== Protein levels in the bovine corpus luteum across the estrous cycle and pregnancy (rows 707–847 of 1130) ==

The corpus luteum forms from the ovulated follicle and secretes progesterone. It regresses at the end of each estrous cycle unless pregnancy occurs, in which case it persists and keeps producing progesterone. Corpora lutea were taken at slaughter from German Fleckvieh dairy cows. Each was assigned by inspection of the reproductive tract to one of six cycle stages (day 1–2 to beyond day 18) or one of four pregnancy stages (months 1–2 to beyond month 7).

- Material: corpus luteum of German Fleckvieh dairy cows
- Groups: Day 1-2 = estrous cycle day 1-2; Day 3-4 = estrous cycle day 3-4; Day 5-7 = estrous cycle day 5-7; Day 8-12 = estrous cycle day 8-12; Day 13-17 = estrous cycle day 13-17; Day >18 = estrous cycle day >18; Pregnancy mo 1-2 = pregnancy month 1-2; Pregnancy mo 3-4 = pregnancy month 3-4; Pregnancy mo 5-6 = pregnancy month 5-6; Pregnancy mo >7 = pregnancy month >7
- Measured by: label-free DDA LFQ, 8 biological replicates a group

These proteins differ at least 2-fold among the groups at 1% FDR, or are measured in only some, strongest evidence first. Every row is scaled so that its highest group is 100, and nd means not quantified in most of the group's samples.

gene,description,Day 1-2,Day 3-4,Day 5-7,Day 8-12,Day 13-17,Day >18,Pregnancy mo 1-2,Pregnancy mo 3-4,Pregnancy mo 5-6,Pregnancy mo >7
CARHSP1,Calcium regulated heat stable protein 1,37,39,45,75,100,85,67,65,56,52
FGA,Fibrinogen alpha chain,72,100,73,42,39,20,27,24,18,42
MACROD1,ADP-ribose glycohydrolase MACROD1,nd,nd,47,63,60,nd,98,98,62,100
ASPH,Aspartyl/asparaginyl beta-hydroxylase,100,42,48,31,54,63,40,49,44,40
PTPA,Serine/threonine-protein phosphatase 2A activator,40,44,44,62,41,43,60,58,94,100
RDH11,NADP-retinol dehydrogenase,66,62,62,59,47,31,74,70,100,90
ARHGDIB,Rho GDP-dissociation inhibitor 2,48,nd,nd,41,56,100,34,52,49,44
COPB2,Coatomer subunit beta',100,99,95,53,37,66,49,43,57,45
ITGB5,Integrin beta,39,30,47,69,61,35,64,59,100,98
PALLD,"Palladin, cytoskeletal associated protein",63,66,46,32,25,100,52,nd,nd,nd
C9,Complement component C9,100,100,94,50,48,64,43,39,82,67
AGRN,Agrin,nd,nd,13,15,23,100,14,37,nd,nd
LMNB2,Lamin B2,77,41,50,35,33,100,53,71,nd,nd
EMILIN1,Elastin microfibril interfacer 1,12,nd,nd,nd,nd,100,nd,nd,nd,nd
TUBB3,Tubulin beta-3 chain,100,84,58,47,41,44,64,75,90,53
TMED4,Transmembrane p24 trafficking protein 4,75,58,60,55,47,39,68,67,100,95
BPNT1,"3'(2'),5'-bisphosphate nucleotidase 1",nd,38,39,80,58,61,59,55,100,83
HNRNPA0,Heteroous nuclear ribonucleoprotein A0,100,83,85,62,70,69,60,60,39,44
SEC61A1,Protein transport protein Sec61 subunit alpha isoform 1,98,100,99,36,43,84,60,47,63,51
BLVRA,Biliverdin reductase A,51,46,48,68,55,64,63,67,96,100
GMFB,Glia maturation factor beta,nd,nd,38,71,98,100,53,54,51,44
CALU,Calumenin,66,99,82,86,100,69,77,55,43,44
PRKAR1A,cAMP-dependent protein kinase type I-alpha regulatory subunit,42,53,56,75,97,36,90,100,87,84
PFKP,ATP-dependent 6-phosphofructokinase,72,83,100,51,64,37,48,41,nd,nd
PHB2,Prohibitin-2,48,36,52,51,34,41,68,84,48,100
ACTC1/ACTA1,"Actin, alpha cardiac muscle 1",69,63,36,25,24,100,20,26,33,30
CLTC,Clathrin heavy chain 1,75,65,71,59,41,63,57,64,96,100
TXN2,"Thioredoxin, mitochondrial",44,37,50,65,86,46,100,95,76,78
TAGLN2,Transgelin-2,62,87,76,76,100,52,46,38,38,51
NASP,Nuclear autoantigenic sperm protein,56,100,64,35,35,34,nd,nd,nd,nd
RPS13,Small ribosomal subunit protein uS15,67,100,61,52,nd,97,38,36,54,64
HNRNPAB,Heterogeneous nuclear ribonucleoprotein A/B,99,91,100,65,78,68,68,62,48,49
NDUFS4,"NADH dehydrogenase [ubiquinone] iron-sulfur protein 4, mitochondrial",nd,27,33,89,100,50,97,72,nd,nd
ERH,Enhancer of rudimentary homolog,84,68,64,59,64,100,51,47,53,54
PDAP1,PDGFA associated protein 1,69,76,68,75,100,57,67,57,34,33
ARPC4,Actin-related protein 2/3 complex subunit 4,50,53,50,37,30,100,37,34,31,40
ACTG1,"Actin, cytoplasmic 2",76,78,77,60,48,100,42,43,61,57
NME2,Nucleoside diphosphate kinase B,29,41,43,100,68,22,55,58,50,62
CSRP2,Cysteine and glycine-rich protein 2,48,53,71,54,77,100,70,74,36,39
FMOD,Fibromodulin,21,22,21,25,16,100,15,22,12,11
GNB1,Guanine nucleotide-binding protein G(I)/G(S)/G(T) subunit beta-1,79,67,69,53,44,76,57,65,100,92
RPL21,Large ribosomal subunit protein eL21,90,100,89,41,nd,nd,nd,39,nd,nd
RALB,Ras-related protein Ral-B,100,86,98,54,56,63,47,51,71,75
HEBP1,Heme-binding protein 1,50,50,36,58,68,100,64,76,96,97
SEPTIN11,Septin-11,64,60,52,58,46,100,58,54,33,26
TBC1D4,TBC1 domain family member 4,36,37,77,71,49,nd,82,100,90,68
S100A9,Protein S100-A9,24,21,26,nd,10,100,nd,11,45,nd
TPI1,Triosephosphate isomerase,56,64,61,78,100,77,65,50,47,49
PPIF,"Peptidyl-prolyl cis-trans isomerase F, mitochondrial",nd,nd,nd,33,35,27,56,100,64,72
ENOPH1,Enolase-phosphatase E1,40,44,53,79,100,52,74,67,71,67
PSMD4,26S proteasome non-ATPase regulatory subunit 4,43,50,50,62,100,42,74,76,48,59
RPL27A,Large ribosomal subunit protein uL15,76,100,92,nd,nd,60,39,49,50,61
CBFB,Core-binding factor subunit beta,58,64,51,69,63,100,50,42,nd,nd
CAVIN1,Caveolae associated protein 1,66,38,48,60,63,59,84,100,43,51
MIF,Macrophage migration inhibitory factor,38,38,35,44,60,100,27,45,41,31
GALNS,N-acetylgalactosamine-6-sulfatase,nd,nd,nd,36,37,100,34,36,48,47
ATP5MF,"ATP synthase F(0) complex subunit f, mitochondrial",40,45,46,45,44,51,75,100,49,77
GLA,Alpha-galactosidase,nd,22,nd,58,57,100,57,56,53,72
QDPR,Dihydropteridine reductase,40,47,47,89,92,44,79,83,100,100
GNAI2,Guanine nucleotide-binding protein G(i) subunit alpha-2,74,65,58,48,32,100,45,50,83,75
ATP1B1,Sodium/potassium-transporting ATPase subunit beta,100,88,58,35,31,nd,45,61,86,86
RAB1B,Ras-related protein Rab-1B,48,30,30,36,51,43,47,57,62,100
RAB10,Ras-related protein Rab-10,77,61,65,65,39,73,53,67,98,100
PGRMC2,Progesterone receptor membrane component 2,71,60,59,65,64,48,74,89,100,100
ATP5ME,"ATP synthase F(0) complex subunit e, mitochondrial",46,40,59,56,60,35,81,100,63,71
TOM1,Target of myb1,44,nd,30,44,71,nd,80,100,76,87
ANXA2,Annexin A2,100,73,89,56,58,86,57,53,46,57
TECR,Very-long-chain enoyl-CoA reductase,47,38,52,87,70,42,100,79,80,66
NDUFA8,NADH dehydrogenase [ubiquinone] 1 alpha subcomplex subunit 8,58,52,75,81,72,65,98,100,43,47
PLXNB2,Plexin B2,nd,nd,23,30,40,nd,45,76,100,80
HBA,Hemoglobin subunit alpha,88,93,40,60,40,17,47,32,28,100
GSTA4,Glutathione S-transferase A4,nd,nd,38,67,59,39,86,94,100,80
GLUD1,"Glutamate dehydrogenase 1, mitochondrial",55,35,45,48,42,81,65,83,100,95
AKR1B1,Aldo-keto reductase family 1 member B1,51,36,34,60,70,100,62,47,40,39
OGN,Mimecan,29,17,18,23,19,100,17,13,15,24
CDV3,CDV3 homolog,64,68,63,72,100,54,57,53,31,37
FKBP11,Peptidyl-prolyl cis-trans isomerase FKBP11,100,90,87,38,37,87,44,56,61,60
CFL2,Cofilin-2,57,64,65,60,76,31,97,100,74,66
UBQLN1,Ubiquilin 1,52,58,57,77,100,43,83,78,93,88
HBB,Hemoglobin subunit beta,78,67,41,60,35,15,40,25,29,100
USO1,General vesicular transport factor p115,65,75,69,57,34,61,44,50,100,79
UBA2,SUMO-activating enzyme subunit 2,100,83,62,40,nd,nd,nd,nd,57,34
ERGIC1,Endoplasmic reticulum-Golgi intermediate compartment protein,88,66,97,80,57,45,81,70,96,100
DYNC1H1,Dynein cytoplasmic 1 heavy chain 1,97,93,97,71,21,75,84,87,100,89
PCMT1,Protein-L-isoaspartate(D-aspartate) O-methyltransferase,49,48,47,59,79,100,80,76,70,78
NTMT1,N-terminal Xaa-Pro-Lys N-methyltransferase 1,96,92,100,68,57,nd,51,nd,51,42
CACNA2D1,Calcium voltage-gated channel auxiliary subunit alpha2delta 1,nd,nd,nd,nd,nd,nd,nd,21,77,100
RPL4,Large ribosomal subunit protein uL4,51,100,59,42,48,47,36,31,54,42
COPZ1,Coatomer subunit zeta-1,89,100,95,60,53,64,49,49,59,63
PAPSS1,3-phosphoadenosine 5-phosphosulfate synthase 1,94,100,73,nd,nd,nd,21,nd,nd,nd
VAT1,Vesicle amine transport 1,34,32,31,38,36,100,36,30,41,48
ARCN1,Coatomer subunit delta,100,91,97,65,48,79,68,66,62,51
PPME1,Protein phosphatase methylesterase 1,86,100,88,56,55,nd,44,nd,61,61
TOLLIP,Toll-interacting protein,61,48,45,76,94,46,97,100,80,92
CLEC3B,Tetranectin,90,93,64,49,42,100,42,44,40,44
NMRAL1,NmrA-like family domain-containing protein 1,nd,nd,23,71,65,nd,68,75,100,62
S100B,Protein S100-B,nd,nd,23,79,98,47,92,100,77,98
IMPA1,Inositol monophosphatase 1,33,40,37,73,65,100,53,66,85,80
PTGIS,Prostacyclin synthase,78,81,87,47,21,36,57,57,100,89
SSB,Lupus La protein homolog,98,92,100,73,78,62,71,63,49,46
NDUFA6,NADH dehydrogenase [ubiquinone] 1 alpha subcomplex subunit 6,nd,nd,65,91,61,90,100,98,37,nd
SEC23A,Protein transport protein Sec23A,100,67,91,50,33,43,52,33,36,28
MRC2,Mannose receptor C type 2,53,23,26,17,22,100,nd,nd,nd,nd
TUBB4B,Tubulin beta-4B chain,100,100,93,61,48,68,61,63,61,54
GLS,glutaminase,88,72,78,40,nd,nd,36,59,100,60
MAT2A,S-adenosylmethionine synthase,81,100,80,52,37,72,44,37,57,58
RPL6,Large ribosomal subunit protein eL6,42,100,64,40,nd,nd,nd,nd,80,62
NDUFA10,"NADH dehydrogenase [ubiquinone] 1 alpha subcomplex subunit 10, mitochondrial",47,34,55,77,58,67,100,90,60,61
LOC538435,RRM domain-containing protein,100,65,91,67,73,59,83,60,41,41
TFRC,Transferrin receptor protein 1,100,66,58,nd,nd,nd,nd,nd,nd,nd
IGFBP7,Insulin like growth factor binding protein 7,49,32,40,53,65,100,43,24,nd,nd
UCHL3,Ubiquitin carboxyl-terminal hydrolase isozyme L3,46,53,61,91,100,51,72,74,54,56
NDUFV3,NADH:ubiquinone oxidoreductase subunit V3,43,33,42,61,100,27,93,74,42,36
EIF6,Eukaryotic translation initiation factor 6,96,100,100,64,80,83,51,44,56,49
SPON1,Spondin-1,86,23,nd,nd,nd,100,nd,nd,nd,nd
TM9SF3,Transmembrane 9 superfamily member,74,52,58,49,41,49,52,71,100,88
TXNDC17,Thioredoxin domain-containing protein 17,40,53,66,93,100,69,71,60,43,47
KPNB1,Karyopherin subunit beta 1,95,99,100,72,44,63,51,54,95,71
AAMDC,Mth938 domain-containing protein,nd,nd,42,73,100,nd,81,62,44,51
ACE2,Angiotensin-converting enzyme 2,26,29,48,55,100,nd,57,32,75,85
MYOF,Myoferlin,100,53,85,34,33,59,48,33,81,64
CNPY3,Protein canopy homolog 3,33,43,40,70,100,41,69,56,37,43
BoLA,"Major histocompatibility complex, class I, A",nd,nd,21,nd,25,22,25,nd,100,40
EIF4H,Eukaryotic translation initiation factor 4H,91,99,93,90,100,88,75,65,44,54
PPP1R12A,Protein phosphatase 1 regulatory subunit,100,85,86,74,97,88,87,86,57,43
DBT,"Lipoamide acyltransferase component of branched-chain alpha-keto acid dehydrogenase complex, mitochondrial",nd,nd,nd,39,nd,nd,58,84,93,100
TKT,Transketolase,47,52,53,83,100,53,81,99,86,76
CCT6A,T-complex protein 1 subunit zeta,72,100,98,67,46,73,61,61,45,50
ATP5PO,"ATP synthase peripheral stalk subunit OSCP, mitochondrial",47,41,46,57,41,47,92,100,65,93
ZYX,Zyxin,46,54,43,52,67,100,49,50,50,56
CSRP1,Cysteine and glycine-rich protein 1,70,53,46,48,70,100,65,72,37,36
ADD1,Adducin 1,58,65,48,51,58,37,63,84,81,100
ISOC2,Isochorismatase domain-containing protein 2,nd,nd,37,69,74,97,64,92,86,100
JCHAIN,Immunoglobulin J chain,84,100,63,29,nd,nd,47,nd,nd,nd
TXNDC12,Thioredoxin domain-containing protein 12,50,44,62,75,100,55,74,79,60,52
TKFC,Triokinase/FMN cyclase,nd,nd,nd,23,nd,21,23,35,100,43
TF,Serotransferrin,88,100,79,55,46,69,48,46,87,72
RGN,Regucalcin,32,49,55,100,75,30,52,32,36,25
ANXA3,Annexin A3,29,33,nd,49,29,79,48,90,100,76
PEA15,Astrocytic phosphoprotein PEA-15,37,39,46,79,100,71,67,70,60,58
A0A3Q1M3L6,Ig-like domain-containing protein,nd,nd,nd,100,62,nd,25,nd,nd,43